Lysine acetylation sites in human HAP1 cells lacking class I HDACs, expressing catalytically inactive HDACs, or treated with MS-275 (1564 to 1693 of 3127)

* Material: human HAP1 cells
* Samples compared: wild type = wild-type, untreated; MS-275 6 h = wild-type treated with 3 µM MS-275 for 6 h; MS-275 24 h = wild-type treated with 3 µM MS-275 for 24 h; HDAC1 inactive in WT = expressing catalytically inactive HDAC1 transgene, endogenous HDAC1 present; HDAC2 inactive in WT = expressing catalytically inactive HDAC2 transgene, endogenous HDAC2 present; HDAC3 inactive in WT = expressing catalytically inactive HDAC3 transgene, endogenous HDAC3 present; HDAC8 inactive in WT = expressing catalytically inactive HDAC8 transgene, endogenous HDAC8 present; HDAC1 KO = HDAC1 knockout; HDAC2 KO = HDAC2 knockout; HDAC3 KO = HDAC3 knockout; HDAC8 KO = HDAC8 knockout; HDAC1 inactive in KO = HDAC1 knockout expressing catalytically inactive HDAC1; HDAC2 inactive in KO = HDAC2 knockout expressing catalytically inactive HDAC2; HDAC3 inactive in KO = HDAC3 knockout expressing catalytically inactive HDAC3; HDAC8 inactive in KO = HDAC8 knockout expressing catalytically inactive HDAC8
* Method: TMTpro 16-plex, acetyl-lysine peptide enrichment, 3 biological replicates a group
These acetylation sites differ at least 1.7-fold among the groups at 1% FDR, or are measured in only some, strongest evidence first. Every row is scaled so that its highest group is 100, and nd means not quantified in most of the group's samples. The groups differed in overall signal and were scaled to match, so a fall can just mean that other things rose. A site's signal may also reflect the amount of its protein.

gene_name	site	accession	description	wild type	MS-275 6 h	MS-275 24 h	HDAC1 inactive in WT	HDAC2 inactive in WT	HDAC3 inactive in WT	HDAC8 inactive in WT	HDAC1 KO	HDAC2 KO	HDAC3 KO	HDAC8 KO	HDAC1 inactive in KO	HDAC2 inactive in KO	HDAC3 inactive in KO	HDAC8 inactive in KO
AMOT	K458	Q4VCS5	Angiomotin	67	65	79	69	80	76	79	79	55	52	100	82	72	51	73
ARID1B	K1243	Q8NFD5	AT-rich interactive domain-containing protein 1B	57	77	71	85	77	58	57	46	57	63	45	90	100	75	61
BCOR	K392	Q6W2J9	BCL-6 corepressor	51	100	86	62	65	71	43	36	36	53	37	57	64	64	53
MYH10	K1590	P35580	Myosin-10	61	60	54	60	52	51	58	62	69	100	85	54	53	86	63
EEF1A1	K392	P68104	Elongation factor 1-alpha 1	75	77	73	59	60	91	78	76	67	100	72	55	65	89	68
FABP5	K55	Q01469	Fatty acid-binding protein 5	87	84	100	73	90	64	76	55	59	74	63	60	66	79	71
PDCD6IP	K350	Q8WUM4	Programmed cell death 6-interacting protein	90	90	95	75	87	63	90	85	100	66	83	76	67	53	72
CRK	K253	P46108	Adapter molecule crk	71	59	56	70	69	86	57	51	45	98	51	53	82	100	67
MCM5	K273	P33992	DNA replication licensing factor MCM5	50	57	48	55	57	58	55	67	64	100	63	62	61	81	66
TCEAL4	K39	Q96EI5	Transcription elongation factor A protein-like 4	85	86	56	89	89	83	100	86	97	70	81	84	62	63	72
FH	K66	P07954	Fumarate hydratase, mitochondrial	94	92	96	99	92	87	88	79	100	65	80	91	55	71	76
PGM2	K585	Q96G03	Phosphopentomutase	97	93	85	98	100	78	99	86	98	60	100	95	82	55	85
CLPB	K702	Q9H078	Mitochondrial disaggregase	82	91	90	91	85	55	76	94	96	66	100	95	94	70	90
GTF2I	K494	P78347	General transcription factor II-I	72	80	52	69	74	63	79	84	100	63	82	79	72	57	72
MYG1	K267	Q9HB07	MYG1 exonuclease	93	84	82	100	90	69	85	79	74	53	77	75	83	54	67
BPTF	K673	Q12830	Nucleosome-remodeling factor subunit BPTF	55	46	41	68	72	65	66	41	50	44	49	73	100	48	58
ARID1B	K1853	Q8NFD5	AT-rich interactive domain-containing protein 1B	53	49	55	65	69	65	56	45	51	93	48	65	79	100	58
PFKP	K156	Q01813	ATP-dependent 6-phosphofructokinase, platelet type	85	94	100	89	93	70	77	79	78	66	73	75	78	57	72
PDCD5	K97	O14737	Programmed cell death protein 5	88	99	84	84	86	74	84	96	100	66	83	78	83	56	78
USP9X	K571	Q93008	Ubiquitin carboxyl-terminal hydrolase 9X	61	59	64	54	59	65	71	64	55	100	62	56	48	75	55
QSER1	K1633	Q2KHR3	Glutamine and serine-rich protein 1	64	53	74	65	64	81	51	52	45	87	38	59	90	100	63
RRM1	K465	P23921	Ribonucleoside-diphosphate reductase large subunit	93	90	79	100	98	79	86	93	90	66	87	86	86	57	78
H1-2	K17	P16403	Histone H1.2	61	61	100	94	76	69	50	47	45	36	49	75	75	40	56
ZNF852	K296	Q6ZMS4	Zinc finger protein 852	48	54	81	70	65	61	51	41	43	50	43	65	100	61	56
CDC123	K168	O75794	Translation initiation factor eIF2 assembly protein	84	100	81	60	58	73	64	80	63	84	75	50	52	72	68
PGK1	K220	P00558	Phosphoglycerate kinase 1	99	100	91	86	94	66	100	76	100	68	75	79	53	56	65
GTPBP4	K93	Q9BZE4	GTP-binding protein 4	69	76	76	59	63	77	73	86	72	100	75	57	63	97	74
NT5DC1	K202	Q5TFE4	5'-nucleotidase domain-containing protein 1	90	91	100	81	86	68	82	84	96	68	75	76	74	71	56
MAP1B	K1928	P46821	Microtubule-associated protein 1B	74	72	70	69	58	90	67	63	56	76	70	51	68	100	84
AFF1	K603	P51825	AF4/FMR2 family member 1	72	72	100	95	96	69	70	57	43	39	62	77	77	58	60
TSFM	K96	P43897	Elongation factor Ts, mitochondrial	98	97	90	80	86	72	100	93	99	56	86	93	78	64	78
MRPL32	K129	Q9BYC8	Large ribosomal subunit protein bL32m	72	69	73	58	84	62	97	99	91	60	100	98	80	67	83
FKBP4	K222	Q02790	Peptidyl-prolyl cis-trans isomerase FKBP4	89	91	90	92	89	76	85	94	100	66	82	72	82	57	81
MYO10	K867	Q9HD67	Unconventional myosin-X	78	64	49	90	84	68	86	73	79	55	57	89	100	62	79
CHD7	K1962	Q9P2D1	Chromodomain-helicase-DNA-binding protein 7	58	56	80	68	64	76	57	53	51	91	60	80	83	100	66
GPI	K366	P06744	Glucose-6-phosphate isomerase	95	97	100	79	77	69	84	73	83	56	70	75	75	57	73
YWHAQ	K85	P27348	14-3-3 protein theta	79	89	83	87	82	62	79	82	100	64	79	80	68	54	70
MYBBP1A	K341	Q9BQG0	Myb-binding protein 1A	67	72	68	57	65	84	66	68	62	89	68	62	59	100	66
BUB1B	K667	O60566	Mitotic checkpoint serine/threonine-protein kinase BUB1 beta	72	62	53	54	51	88	45	54	36	100	52	38	52	84	57
MAPRE2	K225	Q15555	Microtubule-associated protein RP/EB family member 2	70	61	100	78	81	69	54	42	41	84	50	61	86	93	67
AIP	K210	O00170	AH receptor-interacting protein	70	69	61	82	79	63	81	75	100	53	71	76	69	50	63
PSMD1	K310	Q99460	26S proteasome non-ATPase regulatory subunit 1	64	56	53	62	64	78	62	47	45	87	53	57	77	100	65
GOT1	K166	P17174	Aspartate aminotransferase, cytoplasmic	85	100	91	80	79	78	82	69	75	58	71	79	82	54	71
SLC16A3	K448	O15427	Monocarboxylate transporter 4	59	60	76	68	75	63	57	69	60	100	71	62	70	83	85
TLE5	K44	Q08117	TLE family member 5	79	77	69	100	90	57	71	77	84	57	78	91	85	57	70
LETM1	K566	O95202	Mitochondrial proton/calcium exchanger protein	59	61	66	65	55	64	66	63	69	60	62	100	53	52	67
DDX21	K555	Q9NR30	Nucleolar RNA helicase 2	76	78	71	65	65	85	70	80	72	100	81	55	58	98	80
ARID1A	K1830	O14497	AT-rich interactive domain-containing protein 1A	67	63	55	67	70	91	70	62	65	100	74	70	71	95	74
RBM34	K198	P42696	RNA-binding protein 34	82	80	83	66	68	77	79	80	69	83	76	69	49	100	81
PDCD5	K20	O14737	Programmed cell death protein 5	86	98	77	82	69	64	72	86	100	54	68	63	68	43	59
HPF1	K27	Q9NWY4	Histone PARylation factor 1	78	71	85	98	92	66	75	70	72	58	75	92	100	59	71
PGK1	K146	P00558	Phosphoglycerate kinase 1	100	100	96	85	82	91	87	77	95	86	81	80	58	83	67
CTSD	K253	P07339	Cathepsin D	64	62	58	55	64	53	100	73	91	62	63	69	64	59	64
UTP15	K174	Q8TED0	U3 small nucleolar RNA-associated protein 15 homolog	63	58	59	56	62	82	70	65	63	100	65	66	60	93	66
PDCD11	K1457	Q14690	Protein RRP5 homolog	68	67	70	56	59	80	62	76	72	100	71	66	65	92	76
HEATR1	K735	Q9H583	HEAT repeat-containing protein 1	74	76	68	62	63	77	69	91	78	100	80	72	55	91	78
EIF2A	K164	Q9BY44	Eukaryotic translation initiation factor 2A	99	94	100	74	77	61	81	92	92	54	80	66	65	51	69
PRRC2C	K27	Q9Y520	Protein PRRC2C	64	62	55	52	56	71	51	56	40	100	49	46	59	92	65
PYROXD1	K201	Q8WU10	Pyridine nucleotide-disulfide oxidoreductase domain-containing protein 1	100	91	75	97	92	78	64	67	62	50	60	69	82	52	63
U2SURP	K755	O15042	U2 snRNP-associated SURP motif-containing protein	61	75	67	54	45	89	54	77	58	97	52	53	67	100	85
CSTB	K89	P04080	Cystatin-B	94	100	92	85	75	67	97	83	98	58	87	63	68	49	69
MRPL17	K98	Q9NRX2	Large ribosomal subunit protein bL17m	66	71	63	45	64	42	82	100	89	53	78	86	53	44	68
BRD8	K481	Q9H0E9	Bromodomain-containing protein 8	79	66	37	70	65	100	64	68	63	88	71	69	93	93	76
TPX2	K362	Q9ULW0	Targeting protein for Xklp2	64	56	62	49	62	74	54	60	52	88	64	69	71	100	70
SMARCD1	K223	Q96GM5	SWI/SNF-related matrix-associated actin-dependent regulator of chromatin subfamily D member 1	57	84	66	52	52	82	48	58	56	100	56	54	74	95	67
EEF1A1	K165	P68104	Elongation factor 1-alpha 1	85	94	100	57	66	96	99	90	62	80	69	49	56	59	74
MYBBP1A	K949	Q9BQG0	Myb-binding protein 1A	75	89	72	54	73	100	80	63	56	78	59	52	52	81	53
MYB	K471	P10242	Transcriptional activator Myb	83	74	77	98	98	88	70	53	69	86	44	99	100	76	60
HBS1L	K47	Q9Y450	HBS1-like protein	69	68	70	77	67	75	65	60	70	60	62	100	68	57	79
PGK1	K291	P00558	Phosphoglycerate kinase 1	89	95	90	87	82	79	87	78	100	68	77	85	47	54	69
CHAMP1	K617	Q96JM3	Chromosome alignment-maintaining phosphoprotein 1	53	73	69	64	59	75	44	50	46	84	44	69	100	93	60
RSF1	K662	Q96T23	Remodeling and spacing factor 1	66	53	35	71	68	79	60	49	51	61	58	78	100	72	69
SMARCA5	K440	O60264	SWI/SNF-related matrix-associated actin-dependent regulator of chromatin subfamily A member 5	55	49	48	61	55	91	59	50	58	95	53	67	88	100	71
ME1	K422	P48163	NADP-dependent malic enzyme	67	65	71	67	75	100	71	62	52	66	89	60	59	72	70
FKBP14	K100	Q9NWM8	Peptidyl-prolyl cis-trans isomerase FKBP14	70	72	88	79	76	55	75	78	71	51	100	97	80	51	82
MLLT11	K47	Q13015	Protein AF1q	73	56	41	84	70	56	66	60	45	31	61	80	100	45	99
SNW1	K531	Q13573	SNW domain-containing protein 1	63	80	71	68	67	81	50	50	42	72	45	61	100	90	62
DPYSL5	K504	Q9BPU6	Dihydropyrimidinase-related protein 5	83	79	81	100	95	77	74	72	68	56	74	74	97	64	68
CAPZA1	K97	P52907	F-actin-capping protein subunit alpha-1	84	76	86	94	99	84	69	76	68	51	75	90	100	57	89
DDX18	K571	Q9NVP1	ATP-dependent RNA helicase DDX18	62	65	57	57	62	75	60	74	72	100	68	57	54	88	61
TMX1	K130	Q9H3N1	Thioredoxin-related transmembrane protein 1	63	71	66	68	63	51	77	80	100	50	71	71	58	45	63
EIF4EBP1	K105	Q13541	Eukaryotic translation initiation factor 4E-binding protein 1	76	83	91	78	63	100	55	55	61	83	56	52	55	65	52
NFIC	K280	P08651	Nuclear factor 1 C-type	51	88	87	71	68	67	46	47	46	49	38	77	100	58	52
ACADM	K418	P11310	Medium-chain specific acyl-CoA dehydrogenase, mitochondrial	66	77	68	68	59	62	60	83	100	45	76	77	64	43	68
HMGB2	K141	P26583	High mobility group protein B2	79	80	69	98	78	68	75	74	89	56	67	100	67	47	71
NT5C	K112	Q8TCD5	5'(3')-deoxyribonucleotidase, cytosolic type	86	70	65	100	72	54	76	63	82	57	67	76	67	40	55
CDK11B	K225	P21127	Cyclin-dependent kinase 11B	63	57	46	65	65	90	64	55	52	89	57	67	76	100	63
RAB13	K55	P51153	Ras-related protein Rab-13	87	100	80	66	67	50	67	58	59	62	54	74	73	66	61
TOP2B	K1434	Q02880	DNA topoisomerase 2-beta	62	62	54	69	60	100	67	38	53	64	41	78	70	70	63
CKB	K247	P12277	Creatine kinase B-type	93	90	94	96	74	61	100	77	82	56	79	90	69	48	72
NPC2	K112	P61916	NPC intracellular cholesterol transporter 2	56	59	55	60	64	56	100	71	75	65	84	74	70	65	69
ESD	K185	P10768	S-formylglutathione hydrolase	92	91	85	100	97	63	89	63	81	56	67	86	91	55	59
IQGAP2	K80	Q13576	Ras GTPase-activating-like protein IQGAP2	64	71	98	88	90	59	100	62	83	78	51	91	78	63	58
IPO5	K503	O00410	Importin-5	95	90	98	95	94	76	100	88	82	57	78	87	79	58	87
TET2	K948	Q6N021	Methylcytosine dioxygenase TET2	83	84	46	86	77	70	64	76	61	37	71	86	100	46	82
FTSJ3	K44	Q8IY81	pre-rRNA 2'-O-ribose RNA methyltransferase FTSJ3	64	62	65	57	65	71	67	75	71	98	69	64	60	100	71
USP9X	K1669	Q93008	Ubiquitin carboxyl-terminal hydrolase 9X	63	69	76	61	63	74	75	70	65	100	66	58	57	76	59
NDUFA7	K48	O95182	NADH dehydrogenase [ubiquinone] 1 alpha subcomplex subunit 7	65	66	64	52	77	56	86	97	100	58	85	90	71	59	77
SUB1	K35	P53999	Activated RNA polymerase II transcriptional coactivator p15	60	55	78	79	80	67	52	42	47	54	44	74	100	67	59
CNOT1	K635	A5YKK6	CCR4-NOT transcription complex subunit 1	76	70	69	70	63	91	68	66	55	100	66	61	67	93	77
MYBBP1A	K1317	Q9BQG0	Myb-binding protein 1A	65	62	59	58	58	90	49	59	43	80	53	60	70	100	63
DCAF5	K920	Q96JK2	DDB1- and CUL4-associated factor 5	59	71	54	59	57	91	47	51	44	82	49	51	100	92	67
GOT2	K94	P00505	Aspartate aminotransferase, mitochondrial	83	87	83	76	85	67	88	84	100	44	66	98	69	46	64
ZW10	K44	O43264	Centromere/kinetochore protein zw10 homolog	57	66	100	68	55	44	52	54	54	38	53	59	60	43	48
ITM2B	K226	Q9Y287	Integral membrane protein 2B	79	80	90	62	65	49	76	88	100	52	87	92	61	57	70
BRD4	K1153	O60885	Bromodomain-containing protein 4	53	46	45	55	57	69	56	45	45	83	54	58	65	100	59
RAI1	K802	Q7Z5J4	Retinoic acid-induced protein 1	69	49	39	63	59	92	61	57	51	89	65	69	69	100	63
NOP58	K21	Q9Y2X3	Nucleolar protein 58	58	62	58	59	57	73	62	70	65	100	67	67	61	92	71
CECR2	K364	Q9BXF3	Chromatin remodeling regulator CECR2	68	47	56	65	66	80	68	47	45	95	61	74	80	100	71
RPGR	K90	Q92834	X-linked retinitis pigmentosa GTPase regulator	92	85	100	97	87	67	71	80	87	60	75	93	72	51	68
TRAF5	K85	O00463	TNF receptor-associated factor 5	91	92	85	90	100	86	96	84	85	90	85	54	93	95	90
GNPDA1	K51	P46926	Glucosamine-6-phosphate deaminase 1	60	55	57	52	59	46	100	51	61	58	54	55	49	65	46
DDX52	K131	Q9Y2R4	Probable ATP-dependent RNA helicase DDX52	56	66	70	70	74	80	50	50	45	88	50	72	90	100	64
UGGT1	K217	Q9NYU2	UDP-glucose:glycoprotein glucosyltransferase 1	45	49	60	61	63	52	51	49	58	100	62	60	59	96	58
SYNRG	K513	Q9UMZ2	Synergin gamma	87	81	67	60	64	100	60	61	41	97	52	47	69	91	73
RBM15	K762	Q96T37	RNA-binding protein 15	62	88	95	75	55	79	47	54	52	96	45	57	81	100	67
KIF5B	K801	P33176	Kinesin-1 heavy chain	90	87	91	78	82	65	84	88	100	57	77	80	78	55	77
ALMS1	K1150	Q8TCU4	Centrosome-associated protein ALMS1	93	75	63	55	65	100	78	56	43	89	59	44	72	80	59
MACF1	K1338	Q9UPN3-2	Microtubule-actin cross-linking factor 1, isoforms 1/2/3/4/5	56	57	75	61	66	64	59	69	58	100	67	68	68	88	74
TUT1	K659	Q9H6E5	Speckle targeted PIP5K1A-regulated poly(A) polymerase	70	73	73	76	71	100	53	57	41	91	46	48	88	89	64
BIVM-ERCC5	K1358	R4GMW8	DNA repair protein complementing XP-G cells	67	69	66	74	76	82	48	46	42	59	48	70	100	68	54
RRP12	K14	Q5JTH9	RRP12-like protein	59	57	100	61	59	64	44	52	39	68	51	58	78	71	56
RPL4	K374	P36578	Large ribosomal subunit protein uL4	60	66	75	59	57	72	51	56	50	87	51	51	70	100	64
CAPN2	K7	P17655	Calpain-2 catalytic subunit	84	71	69	67	69	100	73	65	63	71	78	57	57	78	62
PAXBP1	K164	Q9Y5B6	PAX3- and PAX7-binding protein 1	57	50	50	62	57	90	62	58	53	92	54	58	64	100	71
VPS4A	K51	Q9UN37	Vacuolar protein sorting-associated protein 4A	87	72	67	84	79	97	67	57	43	86	50	59	84	100	73
MDC1	K1835	Q14676	Mediator of DNA damage checkpoint protein 1	51	55	48	60	54	81	54	51	44	86	48	59	86	100	68
ATAD2	K55	Q6PL18	ATPase family AAA domain-containing protein 2	52	54	50	71	66	83	59	58	51	47	60	70	100	47	62
KIAA1958	K110	Q8N8K9	Uncharacterized protein KIAA1958	54	81	100	82	78	66	56	49	56	54	55	83	89	59	59
RBM14	K164	Q96PK6	RNA-binding protein 14	60	50	56	58	57	78	57	47	43	85	49	58	69	100	66